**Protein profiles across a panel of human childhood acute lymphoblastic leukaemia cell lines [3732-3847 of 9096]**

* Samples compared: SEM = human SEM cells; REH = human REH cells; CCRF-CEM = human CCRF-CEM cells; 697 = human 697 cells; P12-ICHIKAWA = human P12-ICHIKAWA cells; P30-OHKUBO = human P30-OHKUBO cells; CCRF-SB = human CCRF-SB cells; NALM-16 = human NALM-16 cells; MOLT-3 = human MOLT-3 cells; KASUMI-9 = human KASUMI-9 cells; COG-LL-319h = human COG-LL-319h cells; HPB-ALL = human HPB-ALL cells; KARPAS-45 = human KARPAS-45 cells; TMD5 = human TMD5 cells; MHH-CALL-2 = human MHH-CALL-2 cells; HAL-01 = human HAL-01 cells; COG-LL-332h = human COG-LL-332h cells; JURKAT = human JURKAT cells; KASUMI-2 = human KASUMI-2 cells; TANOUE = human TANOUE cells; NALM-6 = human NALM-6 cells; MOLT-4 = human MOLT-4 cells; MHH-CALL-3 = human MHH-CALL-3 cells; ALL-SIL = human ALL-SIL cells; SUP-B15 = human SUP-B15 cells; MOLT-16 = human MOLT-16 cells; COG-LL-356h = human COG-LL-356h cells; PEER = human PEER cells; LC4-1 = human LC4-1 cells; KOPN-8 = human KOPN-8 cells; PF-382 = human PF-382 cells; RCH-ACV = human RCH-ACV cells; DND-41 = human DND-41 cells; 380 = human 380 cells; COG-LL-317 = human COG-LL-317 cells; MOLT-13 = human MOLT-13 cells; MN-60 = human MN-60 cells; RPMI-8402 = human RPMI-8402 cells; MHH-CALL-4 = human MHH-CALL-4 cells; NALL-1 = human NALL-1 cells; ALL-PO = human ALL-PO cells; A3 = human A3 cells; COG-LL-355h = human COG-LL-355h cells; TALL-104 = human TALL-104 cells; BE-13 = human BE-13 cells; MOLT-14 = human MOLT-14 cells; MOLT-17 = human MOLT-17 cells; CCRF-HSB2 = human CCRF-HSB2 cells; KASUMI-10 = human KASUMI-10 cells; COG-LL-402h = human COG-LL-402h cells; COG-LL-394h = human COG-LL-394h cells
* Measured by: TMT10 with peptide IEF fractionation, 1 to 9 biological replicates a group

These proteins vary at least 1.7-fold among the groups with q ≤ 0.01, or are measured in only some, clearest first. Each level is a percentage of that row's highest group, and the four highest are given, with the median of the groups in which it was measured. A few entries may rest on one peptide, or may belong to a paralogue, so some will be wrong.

symbol	name	levels
IPO4	Importin-4	A3 (100), 697 (89), JURKAT (88), TANOUE (85), median of 51 (59)
MAP2K1	Dual specificity mitogen-activated protein kinase kinase 1	TALL-104 (100), CCRF-SB (61), DND-41 (60), COG-LL-356h (60), median of 51 (42)
LMLN	leishmanolysin like peptidase	JURKAT (100), PF-382 (65), MN-60 (64), MOLT-3 (61), median of 47 (30)
SNX2	Sorting nexin-2	SUP-B15 (100), NALM-16 (99), NALL-1 (97), KASUMI-9 (94), median of 51 (65)
ABCA7	Phospholipid-transporting ATPase ABCA7	TALL-104 (100), KASUMI-10 (69), COG-LL-317 (53), CCRF-SB (52), median of 51 (29)
CDS2	Phosphatidate cytidylyltransferase 2	COG-LL-355h (100), COG-LL-394h (88), MHH-CALL-4 (78), NALL-1 (75), median of 51 (49)
ERVK3-1	endogenous retrovirus group K3 member 1	P12-ICHIKAWA (100), TANOUE (97), KARPAS-45 (90), COG-LL-332h (90), median of 51 (57)
RARS2	Probable arginine--tRNA ligase, mitochondrial	ALL-PO (100), TANOUE (96), MOLT-13 (83), COG-LL-355h (83), median of 51 (66)
CCDC138	Coiled-coil domain-containing protein 138	DND-41 (100), MOLT-4 (90), ALL-SIL (87), A3 (86), median of 51 (39)
GAPT	Protein GAPT	COG-LL-355h (100), KOPN-8 (48), REH (42), P30-OHKUBO (36), median of 32 (10)
NLGN1	Neuroligin-1	COG-LL-319h (100), KASUMI-2 (70), MHH-CALL-3 (59), COG-LL-402h (46), median of 29 (6)
REC8	Meiotic recombination protein REC8 homolog	COG-LL-356h (100), PF-382 (97), CCRF-SB (97), KASUMI-9 (88), median of 51 (31)
MORF4L1	Mortality factor 4-like protein 1	HPB-ALL (100), CCRF-HSB2 (78), JURKAT (56), MOLT-17 (47), median of 51 (40)
ATF7IP	Activating transcription factor 7-interacting protein 1	KASUMI-9 (100), SEM (95), 697 (88), REH (87), median of 51 (69)
DTX3L	E3 ubiquitin-protein ligase DTX3L	COG-LL-394h (100), TALL-104 (93), MHH-CALL-4 (79), 380 (73), median of 51 (48)
LRRC8B	Volume-regulated anion channel subunit LRRC8B	697 (100), MHH-CALL-3 (95), NALM-16 (89), RCH-ACV (81), median of 51 (52)
NOMO1	BOS complex subunit NOMO1	ALL-PO (100), SUP-B15 (79), SEM (76), 697 (73), median of 51 (54)
SUGP2	SURP and G-patch domain-containing protein 2	COG-LL-394h (100), COG-LL-402h (92), MHH-CALL-2 (84), ALL-SIL (84), median of 51 (63)
FAM234B	Protein FAM234B	MOLT-17 (100), KASUMI-2 (91), NALL-1 (90), SUP-B15 (90), median of 51 (62)
PSME1	Proteasome activator complex subunit 1	COG-LL-394h (100), COG-LL-355h (96), TALL-104 (96), NALM-16 (87), median of 51 (63)
DCPS	m7GpppX diphosphatase	TALL-104 (100), COG-LL-402h (80), COG-LL-356h (79), PEER (74), median of 51 (56)
PPM1B	Protein phosphatase 1B	NALM-16 (100), NALL-1 (76), P30-OHKUBO (61), COG-LL-355h (58), median of 51 (40)
WDR11	WD repeat-containing protein 11	TALL-104 (100), SUP-B15 (90), MN-60 (80), TMD5 (80), median of 51 (68)
HDAC9	Histone deacetylase 9	697 (100), KASUMI-9 (89), P30-OHKUBO (76), LC4-1 (55), median of 32 (21)
RGP1	RAB6A-GEF complex partner protein 2	SUP-B15 (100), KOPN-8 (89), 380 (88), KASUMI-2 (87), median of 51 (69)
DGKQ	diacylglycerol kinase theta	COG-LL-394h (100), TALL-104 (92), KASUMI-10 (86), KARPAS-45 (80), median of 51 (55)
ERLIN2	Erlin-2	COG-LL-355h (100), KASUMI-10 (79), TMD5 (67), KASUMI-9 (65), median of 51 (46)
MFSD14B	Hippocampus abundant transcript-like protein 1	COG-LL-317 (100), CCRF-CEM (80), PF-382 (78), CCRF-SB (78), median of 51 (53)
STRA6	Receptor for retinol uptake STRA6	MOLT-13 (100), ALL-SIL (83), RPMI-8402 (67), P12-ICHIKAWA (57), median of 45 (8)
DDB2	DNA damage-binding protein 2	TALL-104 (100), TMD5 (86), COG-LL-356h (79), KOPN-8 (77), median of 51 (50)
SERPINB10	Serpin B10	COG-LL-356h (100), CCRF-SB (53), TMD5 (40), KASUMI-10 (17), median of 45 (5)
CNNM3	Metal transporter CNNM3	TALL-104 (100), COG-LL-394h (89), KARPAS-45 (85), NALM-6 (82), median of 51 (60)
STT3B	Dolichyl-diphosphooligosaccharide--protein glycosyltransferase subunit STT3B	BE-13 (100), MOLT-13 (94), PEER (91), COG-LL-394h (91), median of 51 (64)
AOX1	Aldehyde oxidase	COG-LL-402h (100), MHH-CALL-3 (70), COG-LL-319h (66), MN-60 (16), median of 41 (7)
PAX5	Paired box protein Pax-5	COG-LL-319h (100), COG-LL-402h (90), KASUMI-2 (90), P30-OHKUBO (86), median of 51 (46)
SCYL2	SCY1-like protein 2	BE-13 (100), TALL-104 (91), RPMI-8402 (84), PEER (80), median of 51 (62)
MNDA	Myeloid cell nuclear differentiation antigen	COG-LL-356h (100), CCRF-SB (78), MOLT-3 (12), NALM-16 (10), median of 51 (3)
MYORG	Myogenesis-regulating glycosidase	KOPN-8 (100), NALM-6 (94), MHH-CALL-2 (91), HAL-01 (84), median of 51 (40)
ADCK1	AarF domain-containing protein kinase 1	KARPAS-45 (100), NALM-16 (91), MOLT-13 (88), TANOUE (87), median of 51 (55)
ARID4A	AT-rich interactive domain-containing protein 4A	COG-LL-394h (100), BE-13 (96), PEER (91), NALL-1 (91), median of 51 (66)
ARHGDIA	Rho GDP-dissociation inhibitor 1	TALL-104 (100), ALL-SIL (77), COG-LL-394h (66), MN-60 (65), median of 51 (57)
DENND1A	DENN domain-containing protein 1A	COG-LL-356h (100), MHH-CALL-3 (100), HAL-01 (94), MHH-CALL-2 (92), median of 51 (61)
NCKAP5L	Nck-associated protein 5-like	NALM-16 (100), P12-ICHIKAWA (100), KARPAS-45 (100), ALL-PO (93), median of 51 (69)
CHST14	Carbohydrate sulfotransferase 14	CCRF-CEM (100), SEM (77), MHH-CALL-2 (75), KASUMI-10 (68), median of 51 (48)
UBXN2A	UBX domain-containing protein 2A	697 (100), NALM-16 (95), CCRF-SB (94), COG-LL-319h (90), median of 51 (61)
PMM1	Phosphomannomutase 1	CCRF-SB (100), MOLT-3 (92), COG-LL-394h (90), TALL-104 (89), median of 51 (58)
CCDC61	Centrosomal protein CCDC61	MOLT-3 (100), PEER (89), MOLT-4 (87), CCRF-SB (84), median of 51 (62)
THAP9	DNA transposase THAP9	RPMI-8402 (100), P30-OHKUBO (66), TANOUE (64), KARPAS-45 (61), median of 51 (44)
NATD1	Protein NATD1	NALM-16 (100), P12-ICHIKAWA (90), KASUMI-9 (83), MOLT-14 (81), median of 51 (48)
MIS18BP1	Mis18-binding protein 1	NALL-1 (100), 380 (98), NALM-16 (96), MHH-CALL-2 (90), median of 51 (59)
TCEAL8	Transcription elongation factor A protein-like 8	RPMI-8402 (100), HPB-ALL (96), A3 (93), RCH-ACV (85), median of 51 (57)
ARF6	ADP-ribosylation factor 6	TALL-104 (100), CCRF-HSB2 (58), NALM-16 (52), MOLT-13 (51), median of 51 (42)
ACO1	Cytoplasmic aconitate hydratase	BE-13 (100), PEER (86), RPMI-8402 (82), MOLT-14 (64), median of 51 (46)
TRIM71	E3 ubiquitin-protein ligase TRIM71	CCRF-SB (100), ALL-SIL (77), COG-LL-356h (59), DND-41 (29), median of 44 (11)
LDLRAD4	Low-density lipoprotein receptor class A domain-containing protein 4	KASUMI-10 (100), PF-382 (94), MOLT-3 (80), COG-LL-402h (74), median of 51 (42)
ELMSAN1	ELM2 and Myb/SANT domain containing 1	CCRF-HSB2 (100), TMD5 (94), MN-60 (94), COG-LL-355h (93), median of 51 (65)
GAPVD1	GTPase-activating protein and VPS9 domain-containing protein 1	P30-OHKUBO (100), SUP-B15 (77), COG-LL-402h (71), LC4-1 (70), median of 51 (51)
UTP14C	U3 small nucleolar RNA-associated protein 14 homolog C	HPB-ALL (100), JURKAT (78), CCRF-HSB2 (76), A3 (68), median of 51 (47)
ZNF615	Zinc finger protein 615	HPB-ALL (100), RPMI-8402 (94), COG-LL-355h (91), KARPAS-45 (89), median of 51 (53)
PPP6R1	Serine/threonine-protein phosphatase 6 regulatory subunit 1	TALL-104 (100), CCRF-HSB2 (86), MOLT-16 (79), COG-LL-317 (78), median of 51 (63)
CYBRD1	Plasma membrane ascorbate-dependent reductase CYBRD1	CCRF-HSB2 (100), CCRF-SB (65), NALM-16 (60), COG-LL-356h (55), median of 51 (32)
NCDN	Neurochondrin	MOLT-13 (100), MOLT-14 (83), MOLT-17 (82), CCRF-SB (80), median of 51 (59)
ARPP21	cAMP regulated phosphoprotein 21	COG-LL-402h (100), REH (81), COG-LL-355h (72), KOPN-8 (71), median of 29 (24)
ERC1	ELKS/RAB6-interacting/CAST family member 1	COG-LL-394h (100), KASUMI-2 (100), NALM-6 (97), CCRF-HSB2 (97), median of 51 (73)
HEXIM1	Protein HEXIM1	ALL-PO (100), RPMI-8402 (90), HPB-ALL (80), P12-ICHIKAWA (74), median of 51 (53)
ZNF606	Zinc finger protein 606	KASUMI-9 (100), MOLT-14 (99), P12-ICHIKAWA (97), LC4-1 (91), median of 51 (58)
SETDB1	Histone-lysine N-methyltransferase SETDB1	KASUMI-9 (100), COG-LL-402h (100), COG-LL-319h (93), SEM (93), median of 51 (82)
RNF166	E3 ubiquitin-protein ligase RNF166	TALL-104 (100), REH (58), KASUMI-10 (56), COG-LL-394h (54), median of 51 (42)
ATXN10	Ataxin-10	ALL-PO (100), BE-13 (99), P12-ICHIKAWA (96), MN-60 (95), median of 51 (69)
GREB1	Protein GREB1	P30-OHKUBO (100), HAL-01 (89), 697 (40), KASUMI-9 (37), median of 38 (12)
STXBP4	Syntaxin-binding protein 4	PEER (100), TANOUE (84), 697 (83), MOLT-4 (82), median of 51 (52)
MT-CO1	Cytochrome c oxidase subunit 1	KASUMI-10 (100), CCRF-HSB2 (83), MHH-CALL-4 (70), MOLT-13 (66), median of 51 (45)
MPG	DNA-3-methyladenine glycosylase	COG-LL-355h (100), COG-LL-394h (99), MHH-CALL-4 (80), MOLT-16 (71), median of 51 (55)
TXNDC16	Thioredoxin domain-containing protein 16	NALM-16 (100), 697 (98), NALM-6 (72), MHH-CALL-2 (68), median of 51 (47)
RWDD3	RWD domain-containing protein 3	MOLT-14 (100), MOLT-13 (96), MN-60 (93), PF-382 (87), median of 51 (67)
NOC3L	Nucleolar complex protein 3 homolog	MN-60 (100), TANOUE (91), COG-LL-356h (90), A3 (84), median of 51 (59)
PTPRCAP	Protein tyrosine phosphatase receptor type C-associated protein	TALL-104 (100), MOLT-16 (83), JURKAT (58), CCRF-CEM (55), median of 51 (23)
LIPA	lipase A, lysosomal acid type	COG-LL-394h (100), COG-LL-355h (95), PEER (77), DND-41 (68), median of 51 (41)
ISCU	Iron-sulfur cluster assembly enzyme ISCU	ALL-PO (100), TALL-104 (91), MN-60 (88), COG-LL-356h (85), median of 51 (60)
FDXR	ferredoxin reductase	TALL-104 (100), KASUMI-10 (54), COG-LL-356h (53), CCRF-SB (50), median of 51 (26)
ARID1A	AT-rich interactive domain-containing protein 1A	MOLT-13 (100), MOLT-14 (91), KARPAS-45 (91), COG-LL-332h (90), median of 51 (73)
APLF	Aprataxin and PNK-like factor	HPB-ALL (100), REH (79), DND-41 (79), SUP-B15 (77), median of 51 (51)
ZNF485	Zinc finger protein 485	SEM (100), 697 (97), MN-60 (83), RPMI-8402 (77), median of 51 (54)
TRAPPC6A	Trafficking protein particle complex subunit 6A	KARPAS-45 (100), COG-LL-317 (74), P12-ICHIKAWA (70), MOLT-13 (67), median of 51 (49)
COPG2	Coatomer subunit gamma-2	KARPAS-45 (100), BE-13 (87), SEM (82), CCRF-HSB2 (79), median of 51 (63)
TBC1D22B	TBC1 domain family member 22B	ALL-SIL (100), CCRF-SB (75), MOLT-3 (71), COG-LL-332h (67), median of 51 (44)
SEPTIN10	septin 10	COG-LL-356h (100), CCRF-SB (77), HAL-01 (67), BE-13 (36), median of 41 (5)
CLCN5	H(+)/Cl(-) exchange transporter 5	KASUMI-10 (100), A3 (94), JURKAT (90), NALM-6 (82), median of 51 (46)
SMAP2	Stromal membrane-associated protein 2	COG-LL-356h (100), CCRF-SB (92), TALL-104 (91), COG-LL-317 (75), median of 51 (55)
RNF13	E3 ubiquitin-protein ligase RNF13	TALL-104 (100), COG-LL-355h (75), COG-LL-402h (68), COG-LL-394h (60), median of 51 (39)
FAM92A	family with sequence similarity 92 member A	MOLT-14 (100), JURKAT (81), A3 (71), MOLT-17 (51), median of 48 (23)
RANBP6	Ran-binding protein 6	BE-13 (100), PEER (95), P30-OHKUBO (76), PF-382 (75), median of 51 (51)
MVK	mevalonate kinase	COG-LL-356h (100), CCRF-SB (93), BE-13 (62), CCRF-HSB2 (56), median of 51 (41)
IL4R	Interleukin-4 receptor subunit alpha	TALL-104 (100), MOLT-14 (97), CCRF-HSB2 (87), COG-LL-332h (66), median of 43 (33)
TMEM205	transmembrane protein 205	CCRF-SB (100), TANOUE (96), KASUMI-10 (95), COG-LL-355h (83), median of 51 (60)
FLNB	Filamin-B	COG-LL-317 (100), JURKAT (69), ALL-PO (63), KASUMI-10 (62), median of 51 (19)
SLC19A2	solute carrier family 19 member 2	TANOUE (100), MOLT-16 (94), MOLT-4 (91), 697 (85), median of 44 (45)
TXLNG	Gamma-taxilin	TANOUE (100), SEM (89), HPB-ALL (85), MN-60 (82), median of 51 (61)
RNF138	E3 ubiquitin-protein ligase RNF138	MHH-CALL-2 (100), RCH-ACV (70), 697 (69), HPB-ALL (65), median of 51 (52)
TRIM28	tripartite motif containing 28	PF-382 (100), NALL-1 (96), KASUMI-9 (76), DND-41 (75), median of 50 (55)
TNKS1BP1	182 kDa tankyrase-1-binding protein	P12-ICHIKAWA (100), DND-41 (98), NALL-1 (87), REH (85), median of 51 (64)
ARK2N	Protein ARK2N	LC4-1 (100), MHH-CALL-2 (88), NALM-16 (68), DND-41 (65), median of 51 (47)
TMPPE	Transmembrane protein with metallophosphoesterase domain	COG-LL-355h (100), KASUMI-10 (100), TALL-104 (91), CCRF-CEM (90), median of 51 (62)
PTCH1	Protein patched homolog 1	KARPAS-45 (100), TALL-104 (89), SUP-B15 (68), RCH-ACV (53), median of 51 (23)
TRADD	Tumor necrosis factor receptor type 1-associated DEATH domain protein	CCRF-SB (100), COG-LL-356h (96), TALL-104 (77), PEER (70), median of 51 (48)
TUBB4B	Tubulin beta-4B chain	MHH-CALL-3 (100), COG-LL-319h (77), 697 (72), SUP-B15 (71), median of 51 (58)
ANXA1	Annexin A1	TALL-104 (100), MOLT-14 (88), MOLT-13 (84), CCRF-CEM (84), median of 51 (10)
KLHL5	Kelch-like protein 5	TALL-104 (100), MHH-CALL-2 (92), NALL-1 (84), MN-60 (83), median of 50 (61)
PIGQ	Phosphatidylinositol N-acetylglucosaminyltransferase subunit Q	PEER (100), MOLT-16 (90), MOLT-17 (88), COG-LL-402h (82), median of 51 (59)
ABCG2	Broad substrate specificity ATP-binding cassette transporter ABCG2	NALM-6 (100), HAL-01 (94), 697 (85), KASUMI-2 (72), median of 41 (25)
GSTZ1	glutathione S-transferase zeta 1	NALM-16 (100), TANOUE (75), MN-60 (64), SEM (61), median of 51 (43)
MRPL47	Large ribosomal subunit protein uL29m	MN-60 (100), TANOUE (79), CCRF-SB (75), NALM-16 (74), median of 51 (57)
IVD	Isovaleryl-CoA dehydrogenase, mitochondrial	KASUMI-10 (100), TALL-104 (77), ALL-PO (65), COG-LL-355h (65), median of 51 (45)
PUSL1	tRNA pseudouridine synthase-like 1	KARPAS-45 (100), NALL-1 (88), LC4-1 (86), HPB-ALL (83), median of 51 (64)
TYSND1	Peroxisomal leader peptide-processing protease	A3 (100), PEER (99), 697 (81), LC4-1 (76), median of 51 (52)
SCFD1	Sec1 family domain-containing protein 1	NALM-16 (100), CCRF-SB (98), COG-LL-356h (96), MN-60 (94), median of 51 (67)